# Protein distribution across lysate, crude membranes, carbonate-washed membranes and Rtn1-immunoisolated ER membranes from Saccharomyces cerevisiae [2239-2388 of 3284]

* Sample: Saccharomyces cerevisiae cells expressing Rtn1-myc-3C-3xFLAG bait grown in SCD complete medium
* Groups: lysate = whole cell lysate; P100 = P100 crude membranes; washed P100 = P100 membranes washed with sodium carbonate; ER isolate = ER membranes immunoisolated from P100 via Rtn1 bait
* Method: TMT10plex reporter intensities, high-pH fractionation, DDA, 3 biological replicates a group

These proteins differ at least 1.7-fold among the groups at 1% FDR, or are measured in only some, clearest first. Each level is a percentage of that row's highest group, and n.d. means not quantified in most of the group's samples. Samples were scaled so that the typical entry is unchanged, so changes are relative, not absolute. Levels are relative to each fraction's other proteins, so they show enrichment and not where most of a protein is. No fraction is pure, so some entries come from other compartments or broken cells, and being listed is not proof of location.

Gene name,Protein id,lysate,P100,washed P100,ER isolate
RPL6A,Q02326,55,100,83,35
PFY1,P07274,100,37,48,23
YRA1,Q12159,58,100,29,18
ABZ2,Q03266,100,19,29,43
RPC40,P07703,100,87,33,51
RQC2,Q12532,55,100,32,36
ADD37,Q03233,71,100,34,37
RPN14,P53196,100,69,31,27
RNA14,P25298,100,83,48,36
PAP1,P29468,80,100,34,25
TRM5,P38793,100,30,23,15
CSR1,Q06705,61,100,55,38
CNM67,P53865,68,100,36,88
MET3,P08536,100,39,45,26
PWP2,P25635,51,100,33,89
MRPS28,P21771,67,100,36,33
KIN4,Q01919,34,49,58,100
AIM46,P38885,40,52,38,100
SIF2,P38262,100,91,31,49
SPB4,P25808,44,82,35,100
HDA1,P53973,100,69,43,19
RPL36B,O14455,47,100,84,23
FIR1,P40020,50,78,32,100
GCS1,P35197,100,85,99,39
NBP1,P52919,34,42,88,100
FUB1,P25659,100,31,41,32
RNT1,Q02555,100,98,41,33
MOB1,P40484,37,51,65,100
BNA3,P47039,100,39,65,53
TPK1,P06244,100,89,95,28
TOF2,Q02208,36,60,34,100
FUN12,P39730,51,100,35,63
ZPS1,Q12512,89,31,21,100
IRA2,P19158,35,59,100,68
RTG2,P32608,100,50,37,34
GYL1,Q04322,32,36,31,100
AEP3,Q12089,33,59,100,16
MAS1,P10507,100,42,57,39
MCX1,P38323,40,58,99,100
TAF4,P50105,80,100,38,49
NMA111,P53920,100,38,45,36
SPA2,P23201,41,72,63,100
NUP57,P48837,86,100,28,54
SSK1,Q07084,100,53,29,48
STR3,P53101,38,100,35,60
SAT4,P25333,37,68,76,100
RGD2,P43556,44,94,100,44
MIG2,P53035,47,62,28,100
POP6,P53218,89,100,45,33
PEP8,P40335,43,100,34,53
PYK2,P52489,100,36,34,41
UFO1,Q04511,100,76,38,29
VPS45,P38932,40,100,84,63
YAP3,P38749,100,54,30,43
ASI1,P54074,30,70,64,100
ARB1,P40024,54,100,35,25
RRP43,P25359,100,93,24,36
RRP6,Q12149,84,100,59,36
SCD5,P34758,38,54,86,100
MON2,P48563,39,95,100,73
MED4,Q12343,100,86,41,35
NAP1,P25293,100,45,39,35
LSG1,P53145,70,100,64,19
CDC25,P04821,100,40,36,54
HBS1,P32769,100,66,36,22
BET2,P20133,100,27,29,27
COG7,P53195,100,76,57,34
HCA4,P20448,53,100,26,38
HGH1,P48362,100,60,55,36
RIB1,P38066,100,33,45,31
CBP3,P21560,34,52,85,100
SLH1,P53327,39,58,100,49
TMA20,P89886,100,87,32,37
PRP45,P28004,66,100,38,23
SNT1,P25357,78,100,57,37
ILV6,P25605,100,81,44,29
LEC1,Q06839,39,40,31,100
SIT4,P20604,100,33,40,44
MYO2,P19524,40,57,100,95
RPL5,P26321,43,100,46,26
MOT2,P34909,46,100,54,34
OCA1,P50946,100,25,33,36
BOI2,P39969,38,58,49,100
TIM10,P87108,100,58,42,15
MHR1,Q06630,100,90,56,31
ECM31,P38122,59,100,38,23
FSH3,Q99369,100,32,39,35
VPS1,P21576,41,100,43,41
PIL1,P53252,44,52,32,100
RPS18A,P0CX55,33,55,100,38
BUD22,Q04347,39,68,56,100
UBP12,P39538,100,39,48,49
ATP20,Q12233,33,39,100,60
NBA1,Q08229,50,53,40,100
SMD2,Q06217,100,86,35,20
CWP1,P28319,33,32,72,100
TAF14,P35189,100,56,21,20
CSA1,Q06616,36,47,49,100
RSC3,Q06639,100,83,54,42
TPT1,Q12272,100,78,37,29
KRE33,P53914,44,89,57,100
LTV1,P34078,100,86,49,24
CMS1,Q07897,80,100,38,51
BUD23,P25627,80,100,93,31
UFD1,P53044,91,61,42,100
SET1,P38827,56,75,100,41
MLP2,P40457,64,100,39,50
YLR419W,Q06698,50,83,100,39
MRPS18,P42847,73,100,78,16
SEC18,P18759,43,67,100,100
ENV7,Q12003,30,56,100,64
BET3,P36149,54,77,43,100
DOP1,Q03921,39,100,86,83
VPS16,Q03308,43,98,100,95
RQC1,Q05468,50,100,41,99
ROX1,P25042,74,100,25,25
YHR122W,P38829,100,36,39,42
ECM4,P36156,100,33,45,47
SEN1,Q00416,44,84,100,70
RPB7,P34087,100,33,22,20
YKL133C,P36066,33,46,85,100
APE4,P38821,100,38,45,35
PBA1,Q05778,100,38,45,39
RPB3,P16370,100,35,26,12
CDC39,P25655,44,100,91,80
MIS1,P09440,46,100,38,36
ASM4,Q05166,43,68,42,100
RAD52,P06778,61,100,40,35
PEF1,P53238,51,100,30,55
ARP2,P32381,100,77,52,44
VTS1,Q08831,76,100,59,17
RCL1,Q08096,49,100,28,43
YNL234W,P53857,34,72,41,100
RPL4B,P49626,30,74,100,39
RPL23A,P0CX41,34,74,100,29
AIM18,P38884,44,83,37,100
TOM5,P80967,31,27,100,76
SAR1,P20606,41,48,69,100
MED2,Q12124,83,100,50,25
GRX5,Q02784,100,25,32,14
RIO1,Q12196,40,44,58,100
SLT2,Q00772,100,37,64,38
AGC1,Q12482,38,51,98,100
MSY1,P48527,87,100,52,30
ACP1,P32463,100,47,41,30
RPL35A,P0CX84,43,100,58,30
DBP2,P24783,63,100,28,33
DSF2,P38213,45,69,41,100
PTP1,P25044,79,100,38,31
PET191,Q02772,100,59,28,37